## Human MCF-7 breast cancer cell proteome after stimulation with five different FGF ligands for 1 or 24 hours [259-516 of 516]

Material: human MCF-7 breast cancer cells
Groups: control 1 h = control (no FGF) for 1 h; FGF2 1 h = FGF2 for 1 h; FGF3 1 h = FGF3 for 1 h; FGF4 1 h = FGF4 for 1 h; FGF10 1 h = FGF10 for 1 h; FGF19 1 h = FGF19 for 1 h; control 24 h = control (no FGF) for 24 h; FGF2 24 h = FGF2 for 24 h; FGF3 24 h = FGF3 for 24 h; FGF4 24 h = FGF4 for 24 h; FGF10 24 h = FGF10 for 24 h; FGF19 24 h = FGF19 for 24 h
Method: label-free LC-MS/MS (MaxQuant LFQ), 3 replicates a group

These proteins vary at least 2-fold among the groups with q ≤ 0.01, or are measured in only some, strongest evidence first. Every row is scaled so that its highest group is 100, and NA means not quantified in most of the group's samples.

gene,control 1 h,FGF2 1 h,FGF3 1 h,FGF4 1 h,FGF10 1 h,FGF19 1 h,control 24 h,FGF2 24 h,FGF3 24 h,FGF4 24 h,FGF10 24 h,FGF19 24 h
ARHGAP12,39,42,46,NA,45,NA,47,93,47,100,48,45
STX12,59,55,61,61,61,49,65,100,82,94,94,73
TUBB4A,45,39,51,50,45,41,50,100,60,85,71,50
KLC4,46,47,43,48,49,51,58,100,74,77,93,73
TRMT10A,NA,48,38,43,43,42,46,100,67,100,51,56
GLA,41,54,55,45,52,48,54,100,69,75,88,68
ECD,NA,56,51,48,53,52,43,92,45,100,51,51
GAMT,67,78,80,77,87,95,84,56,74,47,100,93
GGPS1,32,50,42,38,38,40,44,100,77,94,88,59
NFKB2,55,47,65,52,69,55,42,91,44,100,36,39
PTPN12,54,NA,55,36,45,44,56,100,66,100,55,51
SUMO2,89,94,16,100,100,88,92,70,65,58,86,80
DOHH,71,79,75,71,73,72,39,100,59,74,76,57
RDX,61,54,59,57,64,52,50,93,59,100,47,48
C11orf54,38,40,45,40,46,47,54,97,68,78,100,66
STOM,45,70,58,59,43,47,86,59,100,64,62,71
CGGBP1,75,59,74,71,75,86,78,51,71,39,100,93
SRP19,45,58,47,52,52,54,59,100,65,97,75,62
PDCD2,81,73,73,78,77,100,NA,33,NA,NA,58,42
RPL13A,100,84,70,84,85,90,73,53,54,90,38,59
ZFAND1,85,86,89,100,90,89,69,NA,48,NA,53,57
B4GALT1,NA,NA,44,NA,NA,42,43,93,NA,100,46,NA
RPL8,88,74,70,83,85,100,80,58,59,86,41,64
GCA,44,49,46,48,47,49,68,81,77,69,100,71
RPS9,100,74,71,80,79,83,73,57,61,84,40,60
BLOC1S2,44,57,49,55,47,48,50,100,59,81,83,60
RPL4,100,79,71,77,83,96,78,57,55,91,43,63
SDC4,95,67,64,75,95,100,78,52,49,41,55,55
SHC1,50,60,57,49,53,66,58,93,65,100,63,63
SEMA3C,66,45,44,47,39,60,56,99,58,100,50,54
MYL12A/MYL12B/MYL9,49,59,58,57,62,56,55,100,62,82,72,62
PLOD2,40,56,46,45,54,38,52,69,51,100,56,46
GBA1,46,59,61,54,59,58,77,87,79,100,64,74
GNAQ,100,92,89,87,82,92,96,49,67,59,52,79
GSK3B,59,69,63,62,62,72,59,100,81,96,47,66
CAPN7,NA,65,61,58,44,54,71,86,95,100,76,69
PDLIM7,91,82,81,77,90,99,61,97,56,100,NA,46
MINK1,35,27,NA,35,33,NA,36,55,NA,100,34,33
AGO2,61,67,58,64,62,66,66,93,60,100,43,63
CLTB,56,57,57,61,64,57,47,100,58,90,91,59
CBL,38,43,53,53,42,45,52,97,36,100,41,44
COA4,47,48,56,49,60,54,59,72,64,62,100,71
H1-0,100,78,77,85,69,87,93,32,78,71,27,88
NUFIP2,53,52,52,65,57,50,52,100,51,72,67,48
SRPRA,58,59,58,57,51,55,53,91,56,100,43,53
PPP6R1,41,32,40,40,49,41,38,100,52,83,70,46
CAMSAP3,100,97,97,99,88,92,97,51,97,48,75,85
MRPL11,100,90,90,90,96,91,77,50,68,54,65,66
RPS8,100,83,70,76,84,89,78,51,53,93,42,64
PBK,90,99,87,91,100,98,65,49,56,41,67,85
CKS1B,79,73,100,76,92,88,77,49,57,52,79,77
FUT8,57,51,49,54,43,51,62,78,58,100,38,56
S100A13,51,47,49,53,57,46,50,100,56,86,77,50
CWF19L1,88,87,90,100,90,93,91,49,91,60,67,85
PSME4,53,56,67,50,66,60,52,89,58,100,43,45
DDX59,56,56,64,50,47,51,83,75,100,72,83,86
NDC80,78,82,84,82,89,91,100,63,81,42,99,89
TPP1,34,54,57,61,53,60,61,100,59,83,92,76
TRIP12,50,58,54,53,45,51,63,97,55,100,50,53
MFSD10,46,39,54,33,37,74,100,89,34,97,36,84
HELLS,71,87,72,83,83,76,97,43,77,40,51,100
ADAM9,NA,NA,NA,NA,NA,51,NA,94,52,100,47,55
RPL6,100,82,70,82,82,94,75,55,51,96,41,65
RPL15,93,81,75,82,99,100,83,61,58,99,39,68
HMOX1,NA,NA,NA,NA,NA,NA,NA,32,NA,NA,NA,100
MRPL9,100,72,79,70,65,80,57,44,66,55,55,66
RPL27,91,78,70,74,75,90,77,67,64,100,42,64
UBE2T,90,99,94,86,84,81,81,67,63,46,100,99
COQ9,90,91,93,89,86,96,87,65,85,49,96,100
PHF5A,42,54,53,55,54,52,61,66,63,62,100,69
BAX,50,52,50,53,50,50,68,72,91,72,100,70
PI4KB,100,100,80,91,76,87,73,42,61,51,49,72
H3-3A,NA,41,31,91,48,33,63,52,32,100,21,33
IREB2,44,38,36,32,36,45,53,100,36,73,48,69
SPPL2A,43,61,57,49,53,53,65,100,77,83,90,63
DDRGK1,49,51,47,54,53,53,57,100,64,84,75,60
HP1BP3,100,79,79,88,74,81,90,47,76,76,56,85
UBQLN4,62,77,74,71,83,74,62,61,61,42,100,71
DNAJC3,50,54,50,63,60,47,53,85,57,100,51,55
RIOK1,42,53,49,NA,40,49,55,93,62,100,48,52
LIG1,94,97,95,97,100,96,96,50,76,52,72,95
P4HA2,NA,34,NA,NA,62,NA,52,100,59,97,79,58
STK10,48,49,50,51,48,57,45,100,49,86,63,56
SPTY2D1,NA,NA,41,NA,NA,37,NA,100,44,95,71,45
POFUT1,93,80,79,94,85,100,77,49,54,58,63,63
RPL35A,100,75,65,79,75,75,74,65,54,84,41,56
TMUB1,84,94,99,83,100,87,69,56,NA,47,77,73
SLC12A2,57,54,51,56,48,48,68,79,100,84,93,69
NTHL1,79,91,82,78,82,95,100,47,85,54,63,84
PAPSS2,92,93,93,86,96,91,66,91,63,100,48,67
CSNK1A1/CSNK1A1L,76,78,60,65,60,73,79,81,65,100,43,68
MYO1C,100,79,76,81,80,84,94,48,73,85,44,77
IGF2BP2,57,60,54,63,41,53,57,91,77,100,61,51
H1-2,53,73,67,71,69,71,100,32,83,73,32,80
POF1B,65,74,73,66,80,69,79,58,93,38,97,100
ATP6V0A1,51,56,53,53,51,48,59,90,68,100,49,60
KIAA1217,56,55,57,52,55,46,53,100,51,89,55,57
C3orf38,55,54,54,56,65,50,59,100,66,97,73,62
TOP2A,63,75,67,67,72,66,100,39,77,45,53,92
ACP6,NA,NA,NA,68,43,41,57,100,57,87,58,40
RPL14,100,80,74,75,82,93,79,68,66,99,44,73
RPL28,100,79,79,75,75,95,73,57,53,80,43,65
H1-5,66,87,78,79,74,71,91,30,100,82,42,100
DAG1,100,88,99,92,97,95,76,48,75,54,88,82
CDK5RAP3,48,57,64,56,59,55,63,92,78,81,100,72
ATP6V1E1,61,61,63,64,59,55,50,100,71,85,82,60
PTP4A2,NA,100,76,86,68,93,66,53,53,42,96,80
NEDD1,47,57,47,52,60,51,75,89,83,100,71,78
ASF1A,94,100,96,92,99,98,78,49,76,59,94,84
MOGS,75,75,72,74,78,72,73,80,68,100,49,70
ZNF428,95,83,87,85,100,97,78,53,60,49,88,75
ZMPSTE24,100,85,96,82,92,99,68,54,58,76,49,68
TMBIM6,93,90,74,92,87,89,96,47,100,53,72,75
BRK1,50,47,52,53,59,56,60,100,69,87,79,64
EAF1,NA,46,NA,NA,45,48,NA,100,57,68,88,43
NECAP1,46,52,61,63,52,58,56,100,61,96,94,63
ABCF3,75,75,66,74,72,73,65,85,65,100,50,65
YIPF2,47,53,51,46,52,45,56,87,60,100,57,58
CSTF2T,36,65,74,67,60,27,77,100,98,92,92,75
ANKRD17,61,57,55,54,60,57,47,100,56,80,51,66
GINS2,72,86,88,90,100,81,85,66,79,49,94,88
GTPBP4,84,77,68,83,71,75,76,60,72,100,45,65
RAB22A,68,67,69,65,58,55,80,91,77,100,46,63
BCS1L,90,100,82,84,77,92,74,48,63,67,48,77
PUM3,61,58,61,57,47,56,77,63,72,100,55,66
RBMS1,NA,NA,NA,NA,NA,NA,NA,100,NA,85,73,37
MMAA,53,61,61,47,49,51,69,87,75,100,54,75
PPFIBP1,54,54,55,56,NA,54,NA,100,43,81,51,49
RNF13,59,50,47,60,48,56,62,100,68,78,83,62
CPOX,74,55,69,76,100,71,58,37,46,48,52,66
MYL6B,47,47,45,39,52,NA,45,100,51,62,68,55
HMGA1,45,49,55,68,71,76,69,99,72,100,98,61
ZBTB7A,100,75,78,88,81,78,79,64,83,44,86,87
MLH1,100,86,86,93,86,94,78,50,62,54,55,69
UBE2C,59,68,65,64,76,66,85,62,67,46,100,89
ARHGAP5,51,59,69,57,66,59,56,96,59,100,44,67
TUBGCP3,53,55,38,41,49,NA,36,100,37,NA,NA,NA
LYPD3,61,69,72,69,69,78,58,100,46,77,69,47
CMTR2,NA,NA,52,NA,40,48,42,NA,NA,100,48,NA
ERLEC1,64,63,60,71,46,56,49,87,51,100,44,57
SF3B4,49,53,58,57,59,52,60,100,58,78,62,64
U2AF1,56,64,58,50,58,72,75,79,74,71,100,78
DCTN6,44,55,52,58,65,52,54,100,64,84,74,55
SLC4A2,59,51,52,41,47,49,41,100,53,57,67,56
LIPA,53,68,63,49,45,45,58,87,69,100,76,57
SPC24,91,97,89,93,96,96,90,75,91,48,100,99
TIPIN,72,75,91,96,94,92,86,NA,46,NA,100,100
FKBP2,64,49,54,58,60,56,70,100,64,90,84,66
PARP4,NA,74,60,63,NA,73,49,98,62,100,61,66
BSDC1,NA,NA,44,35,46,NA,NA,100,37,58,44,NA
VPS37A,50,49,53,58,58,51,60,100,60,80,60,62
ZRANB2,49,64,59,54,54,60,65,84,74,74,100,85
NOC3L,NA,61,52,NA,60,58,77,59,61,100,41,65
PALS1,56,50,59,63,55,49,61,100,74,74,92,69
TRUB1,90,82,96,85,81,79,86,55,79,49,100,74
EHMT2,89,89,77,91,99,100,66,NA,64,48,59,77
NDRG1,60,48,46,55,60,42,56,74,69,100,92,69
MAN1A2,64,74,56,58,57,64,59,92,56,100,43,55
FAM3C,53,52,58,56,59,55,49,100,55,73,85,56
TCEAL4,77,73,92,84,98,84,91,47,86,45,100,78
ODR4,61,65,62,49,64,63,68,97,73,100,61,74
PPP2R1B,40,57,63,63,52,50,55,85,65,63,100,61
CASP2,75,67,77,68,65,68,84,50,70,50,100,96
ANKRD50,49,59,45,59,42,50,47,70,46,100,38,40
RPS6,78,93,72,87,70,80,72,69,60,100,49,64
B4GALT3,50,52,63,55,55,66,53,99,54,75,100,57
CDC45,86,83,91,97,100,93,97,46,65,46,NA,79
SLC29A1,100,71,85,73,70,81,64,61,55,47,79,82
KIF3A,50,53,54,56,NA,60,78,100,72,97,69,65
NPC2,48,62,52,55,64,52,67,69,72,62,100,74
GRN,38,42,43,41,58,49,51,65,61,49,100,70
RRP12,64,59,55,61,53,57,73,65,64,100,47,61
SLC30A7,NA,NA,NA,NA,NA,47,NA,59,56,100,46,44
RBM38/RBM24,43,47,47,52,57,54,60,100,49,90,59,47
MAGED1,NA,NA,NA,NA,NA,NA,NA,100,41,98,NA,NA
TRIAP1,70,67,78,66,78,62,63,53,67,45,100,74
FAM234B,95,100,63,73,63,69,59,37,NA,NA,66,46
MYO1D,91,72,71,77,71,70,95,64,91,100,41,74
KAT7,100,81,77,72,72,84,67,NA,49,NA,NA,69
PIGT,100,89,100,92,89,87,96,63,73,68,45,85
MRPL24,100,83,88,86,84,79,81,56,70,75,49,66
MRPL54,82,75,100,89,90,97,69,69,68,45,87,79
TCEAL1,54,61,59,46,42,NA,68,NA,76,50,100,70
TECR,100,73,69,80,71,83,76,44,51,62,NA,67
FKBP9,100,65,72,66,67,61,61,45,56,43,72,58
RPL34,100,72,70,73,65,73,70,58,56,85,50,63
RPL3,100,78,70,78,75,75,75,55,63,91,46,65
TMEM63B,48,44,NA,NA,NA,NA,NA,NA,100,NA,NA,NA
MFN1,57,71,70,50,64,73,45,89,56,100,55,53
LPP,47,58,52,54,55,60,61,100,68,90,91,68
COX11,91,100,86,75,60,70,61,50,56,53,66,72
BTN2A1,NA,NA,NA,NA,40,NA,NA,95,63,100,80,51
NMNAT1,55,63,58,57,64,46,81,85,79,100,71,82
POLA1,93,93,92,88,76,100,76,49,82,55,68,93
GIT2,NA,50,NA,NA,NA,66,NA,96,68,100,84,61
AIFM2,68,65,66,56,61,63,61,100,70,95,48,64
CHRAC1,49,47,53,50,53,50,47,54,58,46,100,69
C1orf50,NA,55,46,NA,NA,52,55,100,61,82,80,57
ESRP2,81,89,91,88,100,73,88,44,73,53,48,83
DERL1,94,81,71,88,69,84,81,70,65,100,50,63
METTL15,NA,49,71,91,79,48,100,47,61,73,43,59
MACROH2A2,90,80,68,100,64,71,80,50,68,67,61,66
ZFP36L1,NA,NA,NA,NA,NA,NA,NA,100,NA,70,40,NA
APLP2,49,49,53,57,54,57,52,100,52,74,80,58
NOP53,57,65,63,53,54,47,49,94,77,100,66,61
NIT1,NA,48,NA,41,45,NA,48,100,58,81,NA,49
SIRT6,NA,NA,NA,NA,NA,NA,38,60,47,100,NA,42
CSNK1G3/CSNK1G1/CSNK1G2,53,49,53,49,46,54,56,63,53,100,53,48
CFAP20,68,66,100,76,66,76,48,47,62,54,41,65
MRPS2,91,100,94,83,79,89,68,48,71,53,62,71
MED10,49,65,56,57,50,58,72,100,65,74,74,72
GCC2,49,51,45,62,68,47,62,95,78,100,79,61
MRFAP1/MRFAP1L1,48,74,72,73,78,62,80,81,74,49,100,89
CIAO2A,74,79,90,87,90,85,74,60,64,50,100,83
POLR3F,100,70,69,88,81,69,NA,50,73,55,75,85
PRR14L,100,68,81,84,79,59,55,45,59,52,48,47
PNPLA8,NA,NA,NA,NA,NA,NA,55,80,46,100,NA,NA
PHF23,53,52,56,52,44,56,56,62,63,56,100,79
RBM4B,55,57,57,49,63,60,71,97,69,100,84,68
RNF14,93,81,92,76,86,100,NA,NA,48,NA,48,46
ERAL1,75,68,NA,79,68,100,58,NA,57,45,NA,60
CHD3,68,80,82,78,73,75,100,57,73,45,53,75
LLPH,73,72,78,72,52,63,48,94,65,59,100,71
MT-ND4,88,100,86,95,60,66,64,44,NA,56,64,78
MRPL37,100,74,83,74,80,77,78,59,65,68,47,64
ING4,NA,82,82,100,52,61,58,NA,NA,NA,49,41
SPECC1,NA,NA,NA,NA,NA,NA,46,100,67,70,78,NA
BET1,91,60,90,61,62,46,58,88,90,69,100,88
CWC27,49,71,64,71,74,69,75,100,85,77,79,88
TAMM41,81,82,79,68,83,100,90,60,59,71,49,65
CCDC186,NA,NA,NA,NA,NA,NA,NA,100,NA,63,48,NA
RSL1D1,91,87,75,81,66,74,81,61,78,100,48,74
RPS23,73,71,66,69,66,77,79,73,65,100,42,65
GHITM,71,NA,NA,62,67,55,58,NA,53,100,NA,46
UBL5,NA,73,NA,85,67,72,77,100,47,79,93,NA
CIB1,49,65,51,56,48,62,62,100,81,75,79,57
CHEK2,68,99,94,73,94,100,87,49,87,48,61,89
CHAC2,73,62,76,67,100,92,59,49,NA,NA,64,58
ANKRD39,64,79,53,100,99,84,88,NA,49,NA,NA,NA
ATPAF2,95,91,97,77,87,100,83,56,71,65,48,79
PPDPF,73,61,86,67,82,100,65,NA,45,NA,65,54
CD63,NA,NA,NA,NA,69,NA,NA,95,NA,100,48,NA
BASP1,67,60,67,57,70,60,53,49,57,49,100,55
MRPS12,82,84,69,48,61,72,64,73,90,71,100,92
LAMC1,NA,56,61,55,56,49,60,100,61,86,80,57
RABGEF1,57,59,60,47,61,52,52,78,70,72,100,69
PDK3,100,87,88,90,68,80,88,47,94,NA,68,90
SURF6,NA,63,NA,NA,NA,46,NA,77,65,62,100,70
ANKLE2,74,90,75,68,85,93,100,46,60,63,61,81
ZMAT2,64,70,65,69,70,67,66,65,64,46,100,77
FAM107B,71,66,72,66,69,64,58,54,68,50,100,75
PRR36,NA,76,NA,92,NA,70,100,62,NA,48,NA,NA
ASDURF,56,55,53,58,60,49,60,77,68,59,100,71
FBXL15,NA,NA,NA,NA,NA,NA,NA,NA,NA,49,100,52
RSBN1L,97,100,83,82,62,71,75,57,75,49,70,65
SCOC,48,63,61,60,58,56,77,86,84,75,100,77
SCRN3,63,60,69,53,50,NA,65,100,68,91,67,66
MED15,63,NA,50,50,55,61,52,87,60,64,100,61